Arabidopsis thaliana Col-0 seed proteome from dry seed to 72 hours after imbibition (rows 1–145 of 874)

Whole Columbia-0 seeds were sampled dry and at 6, 26, 48 and 72 hours after imbibition. These five points were chosen as distinct physiological stages spanning germination and early seedling establishment. Total protein was extracted from freeze-dried seeds and quantified by label-free LC-MS. Dry seeds are packed with desiccation-protective late embryogenesis abundant (LEA) proteins, oil-body oleosins and storage proteins, which are used up or degraded as the seedling grows and begins to photosynthesise.

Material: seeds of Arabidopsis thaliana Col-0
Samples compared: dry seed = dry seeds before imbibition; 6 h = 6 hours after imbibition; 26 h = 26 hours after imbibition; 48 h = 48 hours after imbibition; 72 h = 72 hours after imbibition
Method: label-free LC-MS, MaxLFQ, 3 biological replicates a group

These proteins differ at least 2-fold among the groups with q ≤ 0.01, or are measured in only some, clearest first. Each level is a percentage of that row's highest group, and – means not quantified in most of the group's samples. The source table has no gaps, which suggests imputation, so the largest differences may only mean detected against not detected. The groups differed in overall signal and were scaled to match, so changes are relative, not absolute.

PBP1 (PYK10-binding protein 1) [O04314]  dry seed = <1, 6 h = <1, 26 h = <1, 48 h = 27, 72 h = 100
ECP31 (Late embryogenesis abundant protein 32) [Q9LJ95]  dry seed = 100, 6 h = 100, 26 h = 33, 48 h = <1, 72 h = <1
AT5G66400 (Dehydrin Rab18) [F4K0K7]  dry seed = 100, 6 h = 98, 26 h = 54, 48 h = 4, 72 h = <1
EM1 (Em-like protein GEA1) [Q07187]  dry seed = 91, 6 h = 100, 26 h = 23, 48 h = 1, 72 h = <1
RAB28 (Late embryogenesis abundant protein 31) [Q9LJ97]  dry seed = 93, 6 h = 100, 26 h = 37, 48 h = 1, 72 h = <1
AT5G52300 (Low-temperature-induced 65 kDa protein) [F4KG52]  dry seed = 100, 6 h = 98, 26 h = 67, 48 h = 9, 72 h = <1
LEA25 (Late embryogenesis abundant domain-containing protein / LEA domain-containing protein) [Q9SIN3]  dry seed = 100, 6 h = 95, 26 h = 55, 48 h = 7, 72 h = <1
METK4 (S-adenosylmethionine synthase 4) [Q9LUT2]  dry seed = 1, 6 h = 1, 26 h = 6, 48 h = 94, 72 h = 100
PORB (Protochlorophyllide reductase B, chloroplastic) [P21218]  dry seed = <1, 6 h = <1, 26 h = <1, 48 h = 23, 72 h = 100
AT3G30190 (Oleosin 20.3 kDa) [A0A178V6F1]  dry seed = 71, 6 h = 77, 26 h = 100, 48 h = 27, 72 h = <1
PSBO1 (Oxygen-evolving enhancer protein 1-1, chloroplastic) [P23321]  dry seed = <1, 6 h = <1, 26 h = <1, 48 h = 7, 72 h = 100
XTH25 (Probable xyloglucan endotransglucosylase/hydrolase protein 25) [Q38907]  dry seed = 100, 6 h = 54, 26 h = 10, 48 h = 1, 72 h = <1
APX1 (L-ascorbate peroxidase 1, cytosolic) [Q05431]  dry seed = <1, 6 h = 1, 26 h = <1, 48 h = 51, 72 h = 100
EM6 (Em-like protein GEA6) [Q02973]  dry seed = 100, 6 h = 98, 26 h = 44, 48 h = 5, 72 h = <1
PSBP1 (Oxygen-evolving enhancer protein 2-1, chloroplastic) [Q42029]  dry seed = 2, 6 h = <1, 26 h = <1, 48 h = 12, 72 h = 100
JAL34 (Jacalin-related lectin 34) [O04310]  dry seed = <1, 6 h = <1, 26 h = <1, 48 h = 49, 72 h = 100
At3g05260 (Glucose and ribitol dehydrogenase homolog 2) [Q9MA93]  dry seed = 100, 6 h = 95, 26 h = 68, 48 h = 15, 72 h = 2
At5g40420 (Oleosin 21.2 kDa) [Q39165]  dry seed = 84, 6 h = 100, 26 h = 99, 48 h = 37, 72 h = 1
At4g25140 (Oleosin 18.5 kDa) [P29525]  dry seed = 86, 6 h = 95, 26 h = 100, 48 h = 24, 72 h = <1
PXG1 (Peroxygenase 1) [O81270]  dry seed = 87, 6 h = 100, 26 h = 89, 48 h = 25, 72 h = <1
At4g23670 (AT4G23670 protein) [Q9SUR0]  dry seed = <1, 6 h = <1, 26 h = <1, 48 h = 6, 72 h = 100
atpB (ATP synthase subunit beta, chloroplastic) [P19366]  dry seed = 2, 6 h = 1, 26 h = <1, 48 h = 23, 72 h = 100
AT2S2 (2S seed storage protein 2) [P15458]  dry seed = 100, 6 h = 74, 26 h = 31, 48 h = 4, 72 h = <1
LEA29 (Late embryogenesis abundant protein 29) [Q9LW12]  dry seed = 100, 6 h = 98, 26 h = 55, 48 h = 15, 72 h = 4
JAL36 (Jacalin-related lectin 36) [Q9LIF8]  dry seed = 100, 6 h = 99, 26 h = 44, 48 h = 8, 72 h = 2
At4g25580 (At4g25580/M7J2_50) [Q8RY15]  dry seed = 100, 6 h = 96, 26 h = 27, 48 h = 3, 72 h = <1
MLP31 (MLP-like protein 31) [Q941R6]  dry seed = 100, 6 h = 96, 26 h = 63, 48 h = 14, 72 h = 3
NAI2 (TSA1-like protein) [Q9LSB4]  dry seed = 1, 6 h = <1, 26 h = <1, 48 h = 59, 72 h = 100
AT4G10480 (Nascent polypeptide-associated complex subunit alpha-like protein 4) [A8MQP6]  dry seed = 2, 6 h = 2, 26 h = 15, 48 h = 61, 72 h = 100
HSD1 (11-beta-hydroxysteroid dehydrogenase 1B) [P0DKC6]  dry seed = 95, 6 h = 100, 26 h = 94, 48 h = 24, 72 h = <1
BGLU19 (Beta-glucosidase 19) [Q9LIF9]  dry seed = 89, 6 h = 100, 26 h = 57, 48 h = 17, 72 h = 5
LEA46 (Late embryogenesis abundant protein 46) [Q9FG31]  dry seed = 100, 6 h = 100, 26 h = 38, 48 h = 2, 72 h = 2
ChlADR1 (NADPH-dependent aldehyde reductase 1, chloroplastic) [Q9FZ42]  dry seed = 100, 6 h = 100, 26 h = 70, 48 h = 22, 72 h = 5
AT4G12290 (Amine oxidase) [Q8L742]  dry seed = 100, 6 h = 94, 26 h = 49, 48 h = 10, 72 h = 2
AIG2LA (AIG2-like protein A) [Q9FIX2]  dry seed = 100, 6 h = 96, 26 h = 54, 48 h = 9, 72 h = 2
GLO2 (Glycolate oxidase 2) [Q9LRS0]  dry seed = <1, 6 h = 2, 26 h = 11, 48 h = 41, 72 h = 100
HEMC (Porphobilinogen deaminase, chloroplastic) [Q43316]  dry seed = <1, 6 h = <1, 26 h = <1, 48 h = 17, 72 h = 100
PDC2 (Pyruvate decarboxylase 2) [Q9FFT4]  dry seed = 84, 6 h = 100, 26 h = 92, 48 h = 27, 72 h = 3
SUS3 (Sucrose synthase 3) [Q9M111]  dry seed = 84, 6 h = 100, 26 h = 69, 48 h = 14, 72 h = 2
NSP1 (Thiohydroximate-O-sulfate sulfur/sulfate-lyase (nitrile-forming) NSP1) [Q9SDM9]  dry seed = 1, 6 h = <1, 26 h = <1, 48 h = 27, 72 h = 100
BGLU23 (Beta-glucosidase 23) [Q9SR37]  dry seed = <1, 6 h = <1, 26 h = 4, 48 h = 47, 72 h = 100
BGAL3 (Beta-galactosidase 3) [Q9SCV9]  dry seed = 100, 6 h = 100, 26 h = 49, 48 h = 4, 72 h = 1
RPL3A (Large ribosomal subunit protein uL3c) [Q9SKX4]  dry seed = 1, 6 h = 3, 26 h = 1, 48 h = 21, 72 h = 100
PME18 (Pectinesterase/pectinesterase inhibitor 18) [Q1JPL7]  dry seed = 3, 6 h = 2, 26 h = 2, 48 h = 100, 72 h = 89
PDF1.1 (Defensin-like protein 13) [P30224]  dry seed = 91, 6 h = 100, 26 h = 80, 48 h = 10, 72 h = 2
AT3G30330 (50S ribosomal protein L12-3, chloroplastic) [A0A178VJ19]  dry seed = 1, 6 h = 1, 26 h = 1, 48 h = 22, 72 h = 100
MJE4.15 (Glycine-rich protein family) [Q9FJS3]  dry seed = 100, 6 h = 100, 26 h = 29, 48 h = 1, 72 h = <1
GSA2 (Glutamate-1-semialdehyde 2,1-aminomutase 2, chloroplastic) [Q42522]  dry seed = <1, 6 h = 3, 26 h = 1, 48 h = 18, 72 h = 100
CP31A (31 kDa ribonucleoprotein, chloroplastic) [Q04836]  dry seed = 2, 6 h = 2, 26 h = 2, 48 h = 15, 72 h = 100
PARP3 (Protein ADP-ribosyltransferase PARP3) [Q9FK91]  dry seed = 100, 6 h = 98, 26 h = 80, 48 h = 22, 72 h = 4
CRB (12S seed storage protein CRB) [P15456]  dry seed = 100, 6 h = 99, 26 h = 75, 48 h = 27, 72 h = 7
AT3G51880 (High mobility group B protein 1) [F4J5M5]  dry seed = 100, 6 h = 82, 26 h = 70, 48 h = 30, 72 h = 1
SAM2 (S-adenosylmethionine synthase 2) [P17562]  dry seed = <1, 6 h = 1, 26 h = 7, 48 h = 84, 72 h = 100
CHLI1 (Magnesium-chelatase subunit ChlI-1, chloroplastic) [P16127]  dry seed = 1, 6 h = 2, 26 h = 2, 48 h = 19, 72 h = 100
RPL1 (Large ribosomal subunit protein uL1c) [Q9LY66]  dry seed = 2, 6 h = <1, 26 h = 1, 48 h = 10, 72 h = 100
At3g01570 (Oleosin 5) [Q9SS98]  dry seed = 78, 6 h = 80, 26 h = 100, 48 h = 29, 72 h = <1
NSP2 (Thiohydroximate-O-sulfate sulfur/sulfate-lyase (nitrile-forming) NSP2) [O49326]  dry seed = 100, 6 h = 99, 26 h = 60, 48 h = 19, 72 h = 7
At1g04560 (AWPM-19-like family protein) [O23029]  dry seed = 67, 6 h = 100, 26 h = 88, 48 h = 16, 72 h = <1
ICL (Isocitrate lyase) [P28297]  dry seed = 7, 6 h = 11, 26 h = 30, 48 h = 100, 72 h = 72
CP29A (29 kDa ribonucleoprotein, chloroplastic) [Q43349]  dry seed = <1, 6 h = 1, 26 h = 4, 48 h = 53, 72 h = 100
AP22.17 (Late embryogenesis abundant (LEA) protein) [F4JQF1]  dry seed = 100, 6 h = 97, 26 h = 36, 48 h = 2, 72 h = 1
RBCS-3B (Ribulose bisphosphate carboxylase small subunit 3B, chloroplastic) [P10798]  dry seed = 11, 6 h = 9, 26 h = 7, 48 h = 23, 72 h = 100
ANN2 (Annexin D2) [Q9XEE2]  dry seed = 3, 6 h = 2, 26 h = 2, 48 h = 22, 72 h = 100
PETs (Polyprotein of EF-Ts, chloroplastic) [Q9SZD6]  dry seed = 2, 6 h = 2, 26 h = 3, 48 h = 37, 72 h = 100
NADP-ME1 (NADP-dependent malic enzyme 1) [O82191]  dry seed = 100, 6 h = 94, 26 h = 64, 48 h = 26, 72 h = 9
HSP17.4A (17.4 kDa class I heat shock protein) [P19036]  dry seed = 91, 6 h = 100, 26 h = 59, 48 h = 23, 72 h = 8
RCA (Ribulose bisphosphate carboxylase/oxygenase activase, chloroplastic) [P10896]  dry seed = 2, 6 h = <1, 26 h = 2, 48 h = 17, 72 h = 100
MXA21.18 (Bifunctional inhibitor/lipid-transfer protein/seed storage 2S albumin superfamily protein) [Q9FF40]  dry seed = 85, 6 h = 97, 26 h = 100, 48 h = 19, 72 h = 3
CLPB1 (Chaperone protein ClpB1) [P42730]  dry seed = 100, 6 h = 97, 26 h = 59, 48 h = 20, 72 h = 10
BCA2 (Beta carbonic anhydrase 2, chloroplastic) [P42737]  dry seed = 2, 6 h = 5, 26 h = 2, 48 h = 2, 72 h = 100
MLP1 (At1g14950/F10B6_18) [Q39132]  dry seed = 100, 6 h = 99, 26 h = 63, 48 h = 26, 72 h = 11
At5g01670 (At5g01670) [Q8GXW0]  dry seed = 100, 6 h = 98, 26 h = 57, 48 h = 20, 72 h = 10
AT1G07320 (50S ribosomal protein L4, chloroplastic) [Q2V4Q4]  dry seed = 3, 6 h = 2, 26 h = 2, 48 h = 21, 72 h = 100
At3g17520 (Late embryogenesis abundant protein (LEA) family protein) [F4J573]  dry seed = 90, 6 h = 100, 26 h = 53, 48 h = 23, 72 h = 10
HEME2 (Uroporphyrinogen decarboxylase 2, chloroplastic) [O22886]  dry seed = 3, 6 h = 3, 26 h = 2, 48 h = 30, 72 h = 100
MLP3 (Major latex protein type3) [Q39133]  dry seed = 94, 6 h = 100, 26 h = 63, 48 h = 24, 72 h = 9
RPL21 (Large ribosomal subunit protein bL21c) [P51412]  dry seed = 4, 6 h = 6, 26 h = 2, 48 h = 28, 72 h = 100
CPN60A1 (Chaperonin 60 subunit alpha 1, chloroplastic) [P21238]  dry seed = 8, 6 h = 6, 26 h = 13, 48 h = 44, 72 h = 100
PSRP2 (Small ribosomal subunit protein cS22) [Q8VYM4]  dry seed = 4, 6 h = 2, 26 h = 2, 48 h = 20, 72 h = 100
GLN1-1 (Glutamine synthetase cytosolic isozyme 1-1) [Q56WN1]  dry seed = 3, 6 h = 3, 26 h = 12, 48 h = 85, 72 h = 100
RPL11 (Large ribosomal subunit protein uL11c) [Q9MAP3]  dry seed = 2, 6 h = 3, 26 h = 5, 48 h = 30, 72 h = 100
bVPE (Vacuolar-processing enzyme beta-isozyme) [Q39044]  dry seed = 100, 6 h = 91, 26 h = 51, 48 h = 17, 72 h = 8
PDX11 (Pyridoxal 5'-phosphate synthase subunit PDX1.1) [O80448]  dry seed = 2, 6 h = 6, 26 h = 35, 48 h = 100, 72 h = 98
RPS1 (Small ribosomal subunit protein bS1c) [Q93VC7]  dry seed = 2, 6 h = 3, 26 h = 6, 48 h = 37, 72 h = 100
CRA1 (12S seed storage protein CRA1) [P15455]  dry seed = 100, 6 h = 91, 26 h = 70, 48 h = 30, 72 h = 9
PSAE2 (Photosystem I reaction center subunit IV B, chloroplastic) [Q9S714]  dry seed = 4, 6 h = 4, 26 h = 4, 48 h = 2, 72 h = 100
psaD1 (Photosystem I reaction center subunit II-1, chloroplastic) [Q9S7H1]  dry seed = 8, 6 h = 3, 26 h = 3, 48 h = 7, 72 h = 100
AT2S3 (2S seed storage protein 3) [P15459]  dry seed = 100, 6 h = 98, 26 h = 85, 48 h = 38, 72 h = 8
MLP423 (MLP-like protein 423) [Q93VR4]  dry seed = 1, 6 h = 3, 26 h = 1, 48 h = 3, 72 h = 100
MLP2 (Major latex homologue type2) [Q96274]  dry seed = 96, 6 h = 100, 26 h = 67, 48 h = 29, 72 h = 12
CRC (12S seed storage protein CRC) [Q96318]  dry seed = 99, 6 h = 100, 26 h = 68, 48 h = 28, 72 h = 10
SESA5 (2S seed storage protein 5) [Q9FH31]  dry seed = 96, 6 h = 100, 26 h = 96, 48 h = 33, 72 h = 8
GSTF8 (Glutathione S-transferase F8, chloroplastic) [Q96266]  dry seed = 2, 6 h = 1, 26 h = 1, 48 h = 45, 72 h = 100
APA2 (Aspartic proteinase A2) [Q8VYL3]  dry seed = 98, 6 h = 100, 26 h = 80, 48 h = 29, 72 h = 9
FLA1 (Fasciclin-like arabinogalactan protein 1) [Q9FM65]  dry seed = 92, 6 h = 100, 26 h = 54, 48 h = 18, 72 h = 9
HSP70-5 (Heat shock 70 kDa protein 5) [Q9S9N1]  dry seed = 85, 6 h = 100, 26 h = 60, 48 h = 15, 72 h = 15
AT3G27300 (Glucose-6-phosphate 1-dehydrogenase, cytoplasmic isoform 1) [A0A1I9LLZ7]  dry seed = 100, 6 h = 68, 26 h = 67, 48 h = 23, 72 h = 4
SHM1 (Serine hydroxymethyltransferase 1, mitochondrial) [Q9SZJ5]  dry seed = 3, 6 h = 3, 26 h = 7, 48 h = 11, 72 h = 100
NUDT3 (Nudix hydrolase 3) [Q8L831]  dry seed = 100, 6 h = 98, 26 h = 72, 48 h = 27, 72 h = 13
CRD (12S seed storage protein CRD) [Q9ZWA9]  dry seed = 100, 6 h = 99, 26 h = 70, 48 h = 33, 72 h = 14
At2g28490 (Vicilin-like seed storage protein At2g28490) [Q9SK09]  dry seed = 100, 6 h = 98, 26 h = 70, 48 h = 29, 72 h = 13
RPL13 (Large ribosomal subunit protein uL13c) [Q9SYL9]  dry seed = 5, 6 h = 3, 26 h = 4, 48 h = 19, 72 h = 100
JAL33 (Jacalin-related lectin 33) [O04311]  dry seed = 4, 6 h = 4, 26 h = 4, 48 h = 26, 72 h = 100
RPL9 (Large ribosomal subunit protein bL9c) [P25864]  dry seed = 4, 6 h = 3, 26 h = 2, 48 h = 28, 72 h = 100
At3g53040 (Late embryogenesis abundant protein At3g53040) [Q9LF88]  dry seed = 96, 6 h = 100, 26 h = 62, 48 h = 26, 72 h = 14
RRF (Ribosome-recycling factor, chloroplastic) [Q9M1X0]  dry seed = 4, 6 h = 3, 26 h = 3, 48 h = 20, 72 h = 100
AT5G17710 (GrpE protein homolog) [Q94K56]  dry seed = 5, 6 h = 3, 26 h = 6, 48 h = 28, 72 h = 100
RPL6 (Large ribosomal subunit protein uL6c) [O23049]  dry seed = 2, 6 h = 2, 26 h = 2, 48 h = 14, 72 h = 100
At1g09310 (T31J12.3 protein) [Q9ZPZ4]  dry seed = 2, 6 h = 2, 26 h = 3, 48 h = 13, 72 h = 100
GSTU5 (Glutathione S-transferase U5) [P46421]  dry seed = 74, 6 h = 100, 26 h = 54, 48 h = 28, 72 h = 4
TPP2 (Tripeptidyl-peptidase 2) [F4JVN6]  dry seed = 100, 6 h = 100, 26 h = 96, 48 h = 40, 72 h = 11
AT3G12203 (Serine carboxypeptidase-like 17) [A0A1I9LS92]  dry seed = 86, 6 h = 100, 26 h = 55, 48 h = 6, 72 h = 3
CPN60B1 (Chaperonin 60 subunit beta 1, chloroplastic) [P21240]  dry seed = 11, 6 h = 9, 26 h = 24, 48 h = 64, 72 h = 100
ADH1 (Alcohol dehydrogenase class-P) [P06525]  dry seed = 100, 6 h = 97, 26 h = 75, 48 h = 26, 72 h = 9
METK3 (S-adenosylmethionine synthase 3) [Q9SJL8]  dry seed = 5, 6 h = 4, 26 h = 3, 48 h = 53, 72 h = 100
CPX1 (Coproporphyrinogen-III oxidase 1, chloroplastic) [Q9LR75]  dry seed = 3, 6 h = 3, 26 h = 6, 48 h = 24, 72 h = 100
HSP70-4 (Heat shock 70 kDa protein 4) [Q9LHA8]  dry seed = 75, 6 h = 100, 26 h = 64, 48 h = 27, 72 h = 11
RPL27 (Large ribosomal subunit protein bL27c) [Q9FLN4]  dry seed = 4, 6 h = 3, 26 h = 5, 48 h = 47, 72 h = 100
PORA (Protochlorophyllide reductase A, chloroplastic) [Q42536]  dry seed = 2, 6 h = 2, 26 h = 3, 48 h = 17, 72 h = 100
RPS20B (Small ribosomal subunit protein uS10y) [Q9STY6]  dry seed = 9, 6 h = 6, 26 h = 61, 48 h = 100, 72 h = 86
RD21A (Cysteine proteinase RD21A) [P43297]  dry seed = 4, 6 h = 4, 26 h = 3, 48 h = 56, 72 h = 100
HSP90-1 (Heat shock protein 90-1) [P27323]  dry seed = 91, 6 h = 100, 26 h = 60, 48 h = 25, 72 h = 12
PME36 (Probable pectinesterase/pectinesterase inhibitor 36) [Q84R10]  dry seed = 100, 6 h = 86, 26 h = 57, 48 h = 15, 72 h = 2
At1g07080 (At1g07080/F10K1_15) [Q93VQ6]  dry seed = 90, 6 h = 100, 26 h = 86, 48 h = 29, 72 h = 8
CAD9 (Probable cinnamyl alcohol dehydrogenase 9) [P42734]  dry seed = 5, 6 h = 5, 26 h = 5, 48 h = 48, 72 h = 100
rps5 (Small ribosomal subunit protein uS5c) [P93014]  dry seed = 4, 6 h = 3, 26 h = 1, 48 h = 19, 72 h = 100
CPN20 (20 kDa chaperonin, chloroplastic) [O65282]  dry seed = 9, 6 h = 10, 26 h = 15, 48 h = 38, 72 h = 100
ECP63 (Late embryogenesis abundant protein ECP63) [Q9SKP0]  dry seed = 97, 6 h = 100, 26 h = 75, 48 h = 30, 72 h = 12
LEA7 (Late embryogenesis abundant protein 7) [Q96270]  dry seed = 94, 6 h = 100, 26 h = 78, 48 h = 22, 72 h = 8
At3g55800 (Sedoheptulose-1,7-bisphosphatase, chloroplastic) [P46283]  dry seed = 4, 6 h = 3, 26 h = 2, 48 h = 4, 72 h = 100
RPL15 (Large ribosomal subunit protein uL15c) [P25873]  dry seed = 6, 6 h = 5, 26 h = 4, 48 h = 31, 72 h = 100
SCP2 (Sterol carrier protein 2) [Q9FMN0]  dry seed = 10, 6 h = 10, 26 h = 26, 48 h = 50, 72 h = 100
OBAP2A (Oil body-associated protein 2A) [Q941A4]  dry seed = 97, 6 h = 100, 26 h = 56, 48 h = 28, 72 h = 17
GLN2 (Glutamine synthetase, chloroplastic/mitochondrial) [Q43127]  dry seed = 6, 6 h = 9, 26 h = 3, 48 h = 2, 72 h = 100
CEQORH (Chloroplast envelope quinone oxidoreductase homolog) [Q9SV68]  dry seed = 100, 6 h = 93, 26 h = 49, 48 h = 22, 72 h = 12
APA1 (Aspartic proteinase A1) [O65390]  dry seed = 96, 6 h = 100, 26 h = 71, 48 h = 29, 72 h = 13
CPEFG (Elongation factor G, chloroplastic) [Q9SI75]  dry seed = 4, 6 h = 3, 26 h = 3, 48 h = 20, 72 h = 100
BCA4 (Beta carbonic anhydrase 4) [Q94CE4]  dry seed = 7, 6 h = 4, 26 h = 7, 48 h = 57, 72 h = 100
PER12 (Peroxidase 12) [Q96520]  dry seed = 100, 6 h = 99, 26 h = 68, 48 h = 26, 72 h = 15
NTF2A (Nuclear transport factor 2A) [Q9FZK4]  dry seed = 6, 6 h = 4, 26 h = 8, 48 h = 40, 72 h = 100
ACO1 (Aconitate hydratase 1) [Q42560]  dry seed = 93, 6 h = 91, 26 h = 100, 48 h = 40, 72 h = 11
PSBO2 (Oxygen-evolving enhancer protein 1-2, chloroplastic) [Q9S841]  dry seed = 6, 6 h = 4, 26 h = 4, 48 h = 2, 72 h = 100
MSD2 (Superoxide dismutase [Mn] 2, mitochondrial) [Q9LYK8]  dry seed = 92, 6 h = 100, 26 h = 58, 48 h = 22, 72 h = 15
HSP70-8 (Heat shock 70 kDa protein 8) [Q9SKY8]  dry seed = 94, 6 h = 100, 26 h = 78, 48 h = 15, 72 h = 5
rbcL (Ribulose bisphosphate carboxylase large chain) [O03042]  dry seed = 19, 6 h = 21, 26 h = 15, 48 h = 49, 72 h = 100

LEA proteins, dehydrin Rab18, Em-like proteins and the 2S seed storage protein are highest in dry or early-imbibed seeds. Oleosins peak between 6 and 26 hours. All of these drop close to the floor by 72 hours. Photosystem II oxygen-evolving proteins PSBO1 and PSBP1, chloroplast ATP synthase beta and protochlorophyllide reductase B instead climb steeply, mostly between 48 and 72 hours, as expected once cotyledons green. Missing values were filled in by imputation, so levels near zero may partly reflect non-detection at that stage rather than a measured amount.